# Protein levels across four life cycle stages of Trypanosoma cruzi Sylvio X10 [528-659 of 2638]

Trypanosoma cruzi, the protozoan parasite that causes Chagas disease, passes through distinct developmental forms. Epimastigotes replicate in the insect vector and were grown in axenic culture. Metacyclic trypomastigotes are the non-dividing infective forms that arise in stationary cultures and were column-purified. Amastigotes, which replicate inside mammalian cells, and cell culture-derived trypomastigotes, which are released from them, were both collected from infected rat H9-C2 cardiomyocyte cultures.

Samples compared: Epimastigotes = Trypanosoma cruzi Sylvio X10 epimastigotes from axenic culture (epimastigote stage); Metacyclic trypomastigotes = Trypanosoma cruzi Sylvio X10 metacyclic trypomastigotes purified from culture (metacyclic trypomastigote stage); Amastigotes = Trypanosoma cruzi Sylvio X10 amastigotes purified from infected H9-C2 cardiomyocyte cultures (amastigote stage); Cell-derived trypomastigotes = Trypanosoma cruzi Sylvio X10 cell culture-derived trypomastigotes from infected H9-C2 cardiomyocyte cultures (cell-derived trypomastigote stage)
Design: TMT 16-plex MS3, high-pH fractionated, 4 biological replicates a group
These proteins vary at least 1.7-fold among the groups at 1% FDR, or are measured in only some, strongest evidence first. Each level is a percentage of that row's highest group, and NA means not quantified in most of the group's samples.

Uncharacterized protein (C4B63_18g230) [A0A2V2VK47]: Epimastigotes = 43, Metacyclic trypomastigotes = 26, Amastigotes = 19, Cell-derived trypomastigotes = 100; Putative trans-sialidase, Group I (C4B63_141g33) [A0A2V2UNE5]: Epimastigotes = 11, Metacyclic trypomastigotes = 8, Amastigotes = 13, Cell-derived trypomastigotes = 100; Vacuolar protein sorting-associated protein (TCDM_01199) [V5BV59]: Epimastigotes = 20, Metacyclic trypomastigotes = 41, Amastigotes = 100, Cell-derived trypomastigotes = 34; Mucin-associated surface protein (MASP) (Tc00.1047053509429.59) [Q4E0M4]: Epimastigotes = 100, Metacyclic trypomastigotes = 32, Amastigotes = 19, Cell-derived trypomastigotes = 28; mannosyl-glycoprotein endo-beta-N-acetylglucosaminidase (C4B63_69g26) [A0A2V2UWS6]: Epimastigotes = 22, Metacyclic trypomastigotes = 41, Amastigotes = 40, Cell-derived trypomastigotes = 100; Leishmanolysin-like peptidase (Tc00.1047053462761.10) [Q4CMP1]: Epimastigotes = NA, Metacyclic trypomastigotes = 6, Amastigotes = 7, Cell-derived trypomastigotes = 100; Deoxyuridine triphosphatase (TCDM_01832) [V5BXQ7]: Epimastigotes = 100, Metacyclic trypomastigotes = 48, Amastigotes = 18, Cell-derived trypomastigotes = 45; Translation initiation factor IF-2, mitochondrial (C3747_22g252) [A0A2V2X763]: Epimastigotes = 100, Metacyclic trypomastigotes = 15, Amastigotes = 14, Cell-derived trypomastigotes = 21; Aurora kinase (C4B63_17g221) [A0A2V2VKW2]: Epimastigotes = 13, Metacyclic trypomastigotes = 82, Amastigotes = 36, Cell-derived trypomastigotes = 100; Putative heat shock protein 90 (C4B63_10g439) [A0A2V2VSA5]: Epimastigotes = 28, Metacyclic trypomastigotes = 24, Amastigotes = 74, Cell-derived trypomastigotes = 100; RNA helicase (C4B63_81g40) [A0A2V2UVK3]: Epimastigotes = 100, Metacyclic trypomastigotes = 20, Amastigotes = 18, Cell-derived trypomastigotes = 85; Kinesin-like protein (TCDM_02185) [V5B6Q5]: Epimastigotes = 27, Metacyclic trypomastigotes = 57, Amastigotes = 100, Cell-derived trypomastigotes = 34; Eukaryotic translation initiation factor 3 subunit k (C3747_12g340) [A0A2V2VVN4]: Epimastigotes = 100, Metacyclic trypomastigotes = 46, Amastigotes = 21, Cell-derived trypomastigotes = 77; Putative deoxyhypusine synthase (C4B63_22g292) [A0A2V2VG72]: Epimastigotes = 100, Metacyclic trypomastigotes = 40, Amastigotes = 18, Cell-derived trypomastigotes = 40; Double RNA binding domain protein 9 (C4B63_2g96) [A0A2V2W150]: Epimastigotes = 100, Metacyclic trypomastigotes = 13, Amastigotes = 23, Cell-derived trypomastigotes = 29; Surface membrane protein (C4B63_84g56) [A0A2V2UUR4]: Epimastigotes = 16, Metacyclic trypomastigotes = 100, Amastigotes = 77, Cell-derived trypomastigotes = 17; thioredoxin-dependent peroxiredoxin (C4B63_26g257) [A0A2V2UHE6]: Epimastigotes = 24, Metacyclic trypomastigotes = 37, Amastigotes = 100, Cell-derived trypomastigotes = 43; Putative cation transporter (C4B63_26g230) [A0A2V2VGC7]: Epimastigotes = 22, Metacyclic trypomastigotes = 37, Amastigotes = 100, Cell-derived trypomastigotes = 41; Alcohol dehydrogenase (A0A2S1JL29): Epimastigotes = 27, Metacyclic trypomastigotes = 100, Amastigotes = 8, Cell-derived trypomastigotes = 10; Uncharacterized protein (C4B63_25g232) [A0A2V2VE13]: Epimastigotes = 100, Metacyclic trypomastigotes = 19, Amastigotes = 16, Cell-derived trypomastigotes = 33.
40S ribosomal protein S16 (TCDM_14278) [V5BQ45]: Epimastigotes = 56, Metacyclic trypomastigotes = 22, Amastigotes = 48, Cell-derived trypomastigotes = 100; Chaperonin HSP60, mitochondrial (C4B63_81g106) [A0A2V2UV92]: Epimastigotes = 16, Metacyclic trypomastigotes = 100, Amastigotes = 85, Cell-derived trypomastigotes = 44; Deoxyhypusine hydroxylase (C4B63_24g191) [A0A2V2VF36]: Epimastigotes = 100, Metacyclic trypomastigotes = 27, Amastigotes = 12, Cell-derived trypomastigotes = 46; 60S ribosomal protein L32, putative (Tc00.1047053510769.90) [Q4DST7]: Epimastigotes = 34, Metacyclic trypomastigotes = 19, Amastigotes = 40, Cell-derived trypomastigotes = 100; Actyltransferase-like protein (C4B63_51g104) [A0A2V2V4E4]: Epimastigotes = 100, Metacyclic trypomastigotes = 90, Amastigotes = 22, Cell-derived trypomastigotes = 24; Trans-sialidase (TCTS-154) [Q26964]: Epimastigotes = 5, Metacyclic trypomastigotes = 9, Amastigotes = NA, Cell-derived trypomastigotes = 100; Putative R27-2 protein (C4B63_79g1) [A0A2V2UVW7]: Epimastigotes = 100, Metacyclic trypomastigotes = 15, Amastigotes = 45, Cell-derived trypomastigotes = 16; Calreticulin (C3747_252g5) [A0A2V2VK35]: Epimastigotes = 100, Metacyclic trypomastigotes = 27, Amastigotes = NA, Cell-derived trypomastigotes = 12; Uncharacterized protein (TCDM_04138) [V5DII0]: Epimastigotes = 100, Metacyclic trypomastigotes = 13, Amastigotes = 15, Cell-derived trypomastigotes = 27; Uncharacterized protein (Tc00.1047053509245.10) [Q4CM96]: Epimastigotes = 18, Metacyclic trypomastigotes = 50, Amastigotes = 49, Cell-derived trypomastigotes = 100; Serine-palmitoyl-CoA transferase (TCDM_02494) [V5BLV3]: Epimastigotes = 100, Metacyclic trypomastigotes = 24, Amastigotes = 17, Cell-derived trypomastigotes = 26; Ancestral coatomer element 1 Sec16/Sec31 domain-containing protein (C3747_44g149) [A0A2V2WXP9]: Epimastigotes = 25, Metacyclic trypomastigotes = 33, Amastigotes = 100, Cell-derived trypomastigotes = 70; 60S ribosomal protein L44 (C3747_48g9) [A0A2V2UM93]: Epimastigotes = 34, Metacyclic trypomastigotes = 16, Amastigotes = 36, Cell-derived trypomastigotes = 100; dihydrolipoyllysine-residue acetyltransferase (TCDM_04768) [V5BFP9]: Epimastigotes = 75, Metacyclic trypomastigotes = 100, Amastigotes = 31, Cell-derived trypomastigotes = 18; Uncharacterized protein (TCDM_00443) [V5DTE8]: Epimastigotes = 11, Metacyclic trypomastigotes = 72, Amastigotes = 26, Cell-derived trypomastigotes = 100; MSP domain-containing protein (TCDM_07033) [V5BAR1]: Epimastigotes = 19, Metacyclic trypomastigotes = 81, Amastigotes = 100, Cell-derived trypomastigotes = 52; Uncharacterized protein (ECC02_006509) [A0A7J6Y112]: Epimastigotes = 26, Metacyclic trypomastigotes = 37, Amastigotes = 100, Cell-derived trypomastigotes = 42; Putative D-isomer specific 2-hydroxyacid dehydrogenase-protein (C4B63_20g6) [A0A2V2VHB2]: Epimastigotes = 100, Metacyclic trypomastigotes = 38, Amastigotes = 12, Cell-derived trypomastigotes = 67; Uncharacterized protein (TCDM_14439) [V5B330]: Epimastigotes = 74, Metacyclic trypomastigotes = 100, Amastigotes = 24, Cell-derived trypomastigotes = 30; Mitochondrial ATP-dependent zinc metallopeptidase, putative (Tc00.1047053510105.210) [Q4DZT3]: Epimastigotes = 100, Metacyclic trypomastigotes = 36, Amastigotes = 23, Cell-derived trypomastigotes = 53.
Importin 1 (TCDM_03362) [V5BTG7]: Epimastigotes = 29, Metacyclic trypomastigotes = 45, Amastigotes = 100, Cell-derived trypomastigotes = 81; Putative copper-transporting ATPase-like protein (C4B63_19g254) [A0A2V2VKM8]: Epimastigotes = 17, Metacyclic trypomastigotes = 100, Amastigotes = 37, Cell-derived trypomastigotes = 28; EF-hand domain-containing protein (ECC02_000417) [A0A7J6YHP7]: Epimastigotes = 22, Metacyclic trypomastigotes = 57, Amastigotes = 100, Cell-derived trypomastigotes = 82; Uncharacterized protein (TCDM_00928) [V5BVD3]: Epimastigotes = 19, Metacyclic trypomastigotes = 27, Amastigotes = 100, Cell-derived trypomastigotes = 25; 40S ribosomal protein S24 (Tc00.1047053507681.150) [Q4DW38]: Epimastigotes = 100, Metacyclic trypomastigotes = 24, Amastigotes = 28, Cell-derived trypomastigotes = 67; Hexosyltransferase (C4B63_331g5) [A0A2V2UHC7]: Epimastigotes = 48, Metacyclic trypomastigotes = 20, Amastigotes = 17, Cell-derived trypomastigotes = 100; J domain-containing protein (C4B63_24g304) [A0A2V2VHG2]: Epimastigotes = 32, Metacyclic trypomastigotes = 27, Amastigotes = 100, Cell-derived trypomastigotes = 26; Citrate synthase (C4B63_4g184) [A0A2V2VYV2]: Epimastigotes = 30, Metacyclic trypomastigotes = 97, Amastigotes = 100, Cell-derived trypomastigotes = 31; Uncharacterized protein (ECC02_001029) [A0A7J6YGW2]: Epimastigotes = 33, Metacyclic trypomastigotes = 32, Amastigotes = 100, Cell-derived trypomastigotes = 21; EF-hand domain-containing protein (C4B63_10g131) [A0A2V2VRM6]: Epimastigotes = 11, Metacyclic trypomastigotes = 98, Amastigotes = 21, Cell-derived trypomastigotes = 100; Cystathionine beta-synthase (C3747_207g110) [A0A2V2W194]: Epimastigotes = 100, Metacyclic trypomastigotes = 43, Amastigotes = 10, Cell-derived trypomastigotes = 27; Rhodanese domain-containing protein (C3747_161g23) [A0A2V2W617]: Epimastigotes = 61, Metacyclic trypomastigotes = 100, Amastigotes = 17, Cell-derived trypomastigotes = 16; Kinesin-like protein (C4B63_46g15) [A0A2V2V3P5]: Epimastigotes = 27, Metacyclic trypomastigotes = 51, Amastigotes = 100, Cell-derived trypomastigotes = 79; Tryparedoxin peroxidase, putative (Tc00.1047053508649.5) [Q4CY92]: Epimastigotes = 100, Metacyclic trypomastigotes = 13, Amastigotes = NA, Cell-derived trypomastigotes = 14; Trans-sialidase homolog (TCTS-193) [Q26965]: Epimastigotes = 26, Metacyclic trypomastigotes = 100, Amastigotes = 15, Cell-derived trypomastigotes = 25; C-8 sterol isomerase, putative (Tc00.1047053510329.90) [Q4E3K4]: Epimastigotes = 15, Metacyclic trypomastigotes = 27, Amastigotes = 92, Cell-derived trypomastigotes = 100; tRNA-dihydrouridine(16/17) synthase (C4B63_322g8) [A0A2V2UGT6]: Epimastigotes = 100, Metacyclic trypomastigotes = 24, Amastigotes = 17, Cell-derived trypomastigotes = 37; Uncharacterized protein (C4B63_212g16) [A0A2V2UP74]: Epimastigotes = 12, Metacyclic trypomastigotes = 100, Amastigotes = 27, Cell-derived trypomastigotes = 88; Structural maintenance of chromosomes protein (C4B63_2g729) [A0A2V2W1T8]: Epimastigotes = 100, Metacyclic trypomastigotes = 21, Amastigotes = 66, Cell-derived trypomastigotes = 30; Clathrin coat assembly protein (TCDM_00902) [V5DSQ8]: Epimastigotes = 23, Metacyclic trypomastigotes = 58, Amastigotes = 100, Cell-derived trypomastigotes = 58.
Putative trans-sialidase, Group II (C3747_59g54) [A0A2V2WSD3]: Epimastigotes = NA, Metacyclic trypomastigotes = NA, Amastigotes = 100, Cell-derived trypomastigotes = 7; Putative kinetoplast DNA-associated protein (C4B63_208g37) [A0A2V2UNH6]: Epimastigotes = 100, Metacyclic trypomastigotes = 20, Amastigotes = 23, Cell-derived trypomastigotes = 23; Thioredoxin-like fold domain-containing protein (TCDM_06958) [V5DBK9]: Epimastigotes = 55, Metacyclic trypomastigotes = 100, Amastigotes = 23, Cell-derived trypomastigotes = 19; Glycosomal glyceraldehyde 3-phosphate dehydrogenase (gGAPDH) [D4N1Q5]: Epimastigotes = 100, Metacyclic trypomastigotes = NA, Amastigotes = NA, Cell-derived trypomastigotes = 14; RWD domain-containing protein (C4B63_22g55) [A0A2V2VFV0]: Epimastigotes = 100, Metacyclic trypomastigotes = 40, Amastigotes = 20, Cell-derived trypomastigotes = 40; Putative 60S ribosomal protein L24 (C4B63_12g209) [A0A2V2VVX0]: Epimastigotes = 100, Metacyclic trypomastigotes = 18, Amastigotes = 21, Cell-derived trypomastigotes = 45; Putative RNA-binding protein (C4B63_21g53) [A0A2V2VGQ1]: Epimastigotes = 100, Metacyclic trypomastigotes = 15, Amastigotes = 19, Cell-derived trypomastigotes = 32; Uncharacterized protein (C4B63_148g33) [A0A2V2UR64]: Epimastigotes = 28, Metacyclic trypomastigotes = 100, Amastigotes = 11, Cell-derived trypomastigotes = 49; EF-hand domain-containing protein (TCDM_03738) [V5DJB6]: Epimastigotes = 25, Metacyclic trypomastigotes = 43, Amastigotes = 100, Cell-derived trypomastigotes = 29; pyridoxal kinase (TCDM_01468) [V5BPL8]: Epimastigotes = 100, Metacyclic trypomastigotes = 50, Amastigotes = 15, Cell-derived trypomastigotes = 43; Putative mitochondrial protein 99 (C4B63_23g40) [A0A2V2VEZ3]: Epimastigotes = 100, Metacyclic trypomastigotes = 49, Amastigotes = 22, Cell-derived trypomastigotes = 37; Uncharacterized protein (MOQ_002083) [K2P9E5]: Epimastigotes = 62, Metacyclic trypomastigotes = 17, Amastigotes = 100, Cell-derived trypomastigotes = 35; Structural maintenance of chromosomes protein (C4B63_31g46) [A0A2V2VAM6]: Epimastigotes = 100, Metacyclic trypomastigotes = 25, Amastigotes = 54, Cell-derived trypomastigotes = 39; 40S ribosomal protein S12 (Tc00.1047053508551.20) [Q4CQG0]: Epimastigotes = 100, Metacyclic trypomastigotes = 35, Amastigotes = 18, Cell-derived trypomastigotes = 51; Prostaglandin F2alpha synthase (C4B63_2g185) [A0A2V2W1N1]: Epimastigotes = 100, Metacyclic trypomastigotes = 24, Amastigotes = 11, Cell-derived trypomastigotes = 18; 40S ribosomal protein S26 (C3747_10g952c) [A0A2V2VW33]: Epimastigotes = 100, Metacyclic trypomastigotes = 21, Amastigotes = 22, Cell-derived trypomastigotes = 96; Flagellar attachment zone protein 1 conserved domain-containing protein (C4B63_24g202) [A0A2V2VFC5]: Epimastigotes = 59, Metacyclic trypomastigotes = 100, Amastigotes = 63, Cell-derived trypomastigotes = 21; Putative endoplasmic reticulum oxidoreductin (C4B63_55g166) [A0A2V2V2W3]: Epimastigotes = 19, Metacyclic trypomastigotes = 22, Amastigotes = 62, Cell-derived trypomastigotes = 100; Superoxide dismutase (C4B63_31g85) [A0A2V2VGK1]: Epimastigotes = 24, Metacyclic trypomastigotes = 51, Amastigotes = 100, Cell-derived trypomastigotes = 60; Uracil phosphoribosyltransferase (TCDM_07304) [V5BA93]: Epimastigotes = 100, Metacyclic trypomastigotes = 67, Amastigotes = 16, Cell-derived trypomastigotes = 32.
Uncharacterized protein (C4B63_72g82) [A0A2V2UX16]: Epimastigotes = 55, Metacyclic trypomastigotes = 100, Amastigotes = 35, Cell-derived trypomastigotes = 19; Uncharacterized protein (Tc00.1047053511323.60) [Q4CY71]: Epimastigotes = 13, Metacyclic trypomastigotes = 55, Amastigotes = 23, Cell-derived trypomastigotes = 100; Metal-binding domain-containing protein (TCDM_01061) [V5BVK2]: Epimastigotes = 36, Metacyclic trypomastigotes = 100, Amastigotes = 9, Cell-derived trypomastigotes = 52; Protein tyrosine phosphatase, putative (Tc00.1047053509109.120) [Q4DQM4]: Epimastigotes = 100, Metacyclic trypomastigotes = 66, Amastigotes = 13, Cell-derived trypomastigotes = 45; Putative syntaxin (C4B63_10g516) [A0A2V2VU10]: Epimastigotes = 30, Metacyclic trypomastigotes = 29, Amastigotes = 100, Cell-derived trypomastigotes = 24; Translation elongation factor 1-beta, putative (Tc00.1047053509733.100) [Q4DWC3]: Epimastigotes = 100, Metacyclic trypomastigotes = 52, Amastigotes = 21, Cell-derived trypomastigotes = 43; Putative retrotransposon hot spot protein (RHS) (C3747_273g32) [A0A2V2VF10]: Epimastigotes = 24, Metacyclic trypomastigotes = 100, Amastigotes = 29, Cell-derived trypomastigotes = 16; Uncharacterized protein (Tc00.1047053511385.100) [Q4DKG7]: Epimastigotes = 100, Metacyclic trypomastigotes = 26, Amastigotes = 25, Cell-derived trypomastigotes = 38; Uncharacterized protein (C4B63_9g387) [A0A2V2VSN1]: Epimastigotes = 100, Metacyclic trypomastigotes = 13, Amastigotes = NA, Cell-derived trypomastigotes = 19; Putative retrotransposon hot spot (RHS) protein (C4B63_42g270) [A0A2V2V7Q9]: Epimastigotes = 21, Metacyclic trypomastigotes = 44, Amastigotes = 100, Cell-derived trypomastigotes = 32; Sperm-tail PG-rich repeat (C4B63_2g150) [A0A2V2W4C8]: Epimastigotes = 15, Metacyclic trypomastigotes = 100, Amastigotes = 22, Cell-derived trypomastigotes = 38; Putative trans-sialidase, Group V (C4B63_132g12) [A0A2V2UPY9]: Epimastigotes = 15, Metacyclic trypomastigotes = 14, Amastigotes = NA, Cell-derived trypomastigotes = 100; Metaciclina III (Q9BK50): Epimastigotes = 7, Metacyclic trypomastigotes = 100, Amastigotes = 28, Cell-derived trypomastigotes = 11; MIF4G domain-containing protein (TCDM_03132) [V5DL88]: Epimastigotes = 23, Metacyclic trypomastigotes = 33, Amastigotes = 69, Cell-derived trypomastigotes = 100; C2H2-type domain-containing protein (TCDM_07522) [V5AUA2]: Epimastigotes = 100, Metacyclic trypomastigotes = 22, Amastigotes = NA, Cell-derived trypomastigotes = 19; R27-2 protein, putative (Tc00.1047053510247.10) [Q4CRN7]: Epimastigotes = 100, Metacyclic trypomastigotes = 21, Amastigotes = 46, Cell-derived trypomastigotes = 19; Thioesterase domain-containing protein (Tc00.1047053511367.129) [Q4DYH8]: Epimastigotes = 18, Metacyclic trypomastigotes = 99, Amastigotes = 94, Cell-derived trypomastigotes = 100; Calpain cysteine peptidase (TCDM_08842) [V5BG02]: Epimastigotes = 100, Metacyclic trypomastigotes = 16, Amastigotes = NA, Cell-derived trypomastigotes = 9; Kinesin (TCDM_02122) [V5DNV9]: Epimastigotes = 24, Metacyclic trypomastigotes = 100, Amastigotes = 52, Cell-derived trypomastigotes = 50; Putative amino acid transporter PAT12 (Q6QT93): Epimastigotes = 100, Metacyclic trypomastigotes = 34, Amastigotes = 22, Cell-derived trypomastigotes = 39.
GTP-binding protein (TCDM_01651) [V5DQF8]: Epimastigotes = 100, Metacyclic trypomastigotes = 71, Amastigotes = 22, Cell-derived trypomastigotes = 56; Large ribosomal subunit protein eL22 (C4B63_14g560c) [A0A2V2VN16]: Epimastigotes = 100, Metacyclic trypomastigotes = 24, Amastigotes = 18, Cell-derived trypomastigotes = 87; AB hydrolase-1 domain-containing protein (TCDM_00679) [V5BBC2]: Epimastigotes = 91, Metacyclic trypomastigotes = 100, Amastigotes = 25, Cell-derived trypomastigotes = 39; Putative dynein arm light chain (C3747_69g187) [A0A2V2WRW0]: Epimastigotes = 18, Metacyclic trypomastigotes = 100, Amastigotes = 41, Cell-derived trypomastigotes = 79; Phosphodiesterase (A0A6B7FQF0): Epimastigotes = 33, Metacyclic trypomastigotes = 100, Amastigotes = 13, Cell-derived trypomastigotes = 17; Uncharacterized protein (MOQ_000609) [K2NVY8]: Epimastigotes = 100, Metacyclic trypomastigotes = 14, Amastigotes = NA, Cell-derived trypomastigotes = 60; 60S ribosomal protein L23, putative (Tc00.1047053508461.480) [Q4E4R1]: Epimastigotes = 95, Metacyclic trypomastigotes = 30, Amastigotes = 29, Cell-derived trypomastigotes = 100; Putative heat shock protein 70 (C3747_108g91) [A0A2V2WFB2]: Epimastigotes = 29, Metacyclic trypomastigotes = 48, Amastigotes = 100, Cell-derived trypomastigotes = 46; Putative 40S ribosomal protein S5 (C3747_172g31) [A0A2V2W4S3]: Epimastigotes = 100, Metacyclic trypomastigotes = 32, Amastigotes = 26, Cell-derived trypomastigotes = 83; Putative G5-interacting protein (C4B63_186g10) [A0A2V2URZ8]: Epimastigotes = 28, Metacyclic trypomastigotes = 36, Amastigotes = 81, Cell-derived trypomastigotes = 100; Putative ABC transporter (C3747_193g74) [A0A2V2W090]: Epimastigotes = 100, Metacyclic trypomastigotes = 69, Amastigotes = 25, Cell-derived trypomastigotes = 26; Kinesin-like protein (C4B63_16g330) [A0A2V2VLA9]: Epimastigotes = 29, Metacyclic trypomastigotes = 57, Amastigotes = 100, Cell-derived trypomastigotes = 38; Guanine nucleotide-binding protein subunit beta-like protein (Tc00.1047053506727.80) [Q4DAM9]: Epimastigotes = 26, Metacyclic trypomastigotes = 29, Amastigotes = 100, Cell-derived trypomastigotes = 43; Putative antigenic protein (C4B63_284g5) [A0A2V2UHX2]: Epimastigotes = 39, Metacyclic trypomastigotes = 100, Amastigotes = 22, Cell-derived trypomastigotes = 66; Radial spoke protein 3 (TCDM_02859) [V5BUR3]: Epimastigotes = 18, Metacyclic trypomastigotes = 100, Amastigotes = 54, Cell-derived trypomastigotes = 99; Guanine nucleotide-binding protein-like 3 N-terminal domain-containing protein (C4B63_4g419) [A0A2V2VYT9]: Epimastigotes = 100, Metacyclic trypomastigotes = 16, Amastigotes = 25, Cell-derived trypomastigotes = 36; Glutamate--cysteine ligase (C4B63_116g18) [A0A2V2URC8]: Epimastigotes = 71, Metacyclic trypomastigotes = 72, Amastigotes = 100, Cell-derived trypomastigotes = 28; Protein MAK16 homolog (C4B63_293g10) [A0A2V2UID2]: Epimastigotes = 100, Metacyclic trypomastigotes = 13, Amastigotes = 20, Cell-derived trypomastigotes = 37; Cyclic nucleotide-binding domain-containing protein (C3747_193g39) [A0A2V2W2M7]: Epimastigotes = 30, Metacyclic trypomastigotes = 64, Amastigotes = 100, Cell-derived trypomastigotes = 34; 60S ribosomal protein L29 (Tc00.1047053509749.33) [Q4CPD8]: Epimastigotes = 26, Metacyclic trypomastigotes = 16, Amastigotes = 23, Cell-derived trypomastigotes = 100.
40S ribosomal protein S14 (C3747_104g663c) [A0A2V2VW15]: Epimastigotes = 100, Metacyclic trypomastigotes = 30, Amastigotes = 25, Cell-derived trypomastigotes = 68; Uncharacterized protein (C3747_333g106c) [A0A2V2V0R2]: Epimastigotes = 55, Metacyclic trypomastigotes = 100, Amastigotes = 17, Cell-derived trypomastigotes = 69; dTDP-glucose 4,6-dehydratase, putative (MOQ_001896) [K2NSC7]: Epimastigotes = 100, Metacyclic trypomastigotes = 27, Amastigotes = 9, Cell-derived trypomastigotes = 33; Translationally controlled tumor protein (TCTP) (TCDM_14344) [V5DBM6]: Epimastigotes = 28, Metacyclic trypomastigotes = 41, Amastigotes = 70, Cell-derived trypomastigotes = 100; Uncharacterized protein (ECC02_005982) [A0A7J6Y3B3]: Epimastigotes = 100, Metacyclic trypomastigotes = 19, Amastigotes = 29, Cell-derived trypomastigotes = 21; Ribosome recycling factor domain-containing protein (C4B63_427g1) [A0A2V2UGA4]: Epimastigotes = 23, Metacyclic trypomastigotes = 31, Amastigotes = 100, Cell-derived trypomastigotes = 100; Uncharacterized protein (TCDM_09151) [V5AQS8]: Epimastigotes = 13, Metacyclic trypomastigotes = 86, Amastigotes = 45, Cell-derived trypomastigotes = 100; Coatomer subunit beta' (TCDM_07381) [V5AUU0]: Epimastigotes = 31, Metacyclic trypomastigotes = 49, Amastigotes = 100, Cell-derived trypomastigotes = 85; BILBO1 N-terminal domain-containing protein (Tc00.1047053504163.80) [Q4D4R6]: Epimastigotes = 71, Metacyclic trypomastigotes = 38, Amastigotes = 100, Cell-derived trypomastigotes = 22; AP-4 complex subunit epsilon (C4B63_18g30) [A0A2V2VLG4]: Epimastigotes = 29, Metacyclic trypomastigotes = 27, Amastigotes = 100, Cell-derived trypomastigotes = 42; Acid phosphatase (TCDM_08279) [V5BCK5]: Epimastigotes = 22, Metacyclic trypomastigotes = 66, Amastigotes = 100, Cell-derived trypomastigotes = 61; Dynamin (TCDM_00247) [V5DTS8]: Epimastigotes = 31, Metacyclic trypomastigotes = 59, Amastigotes = 100, Cell-derived trypomastigotes = 85.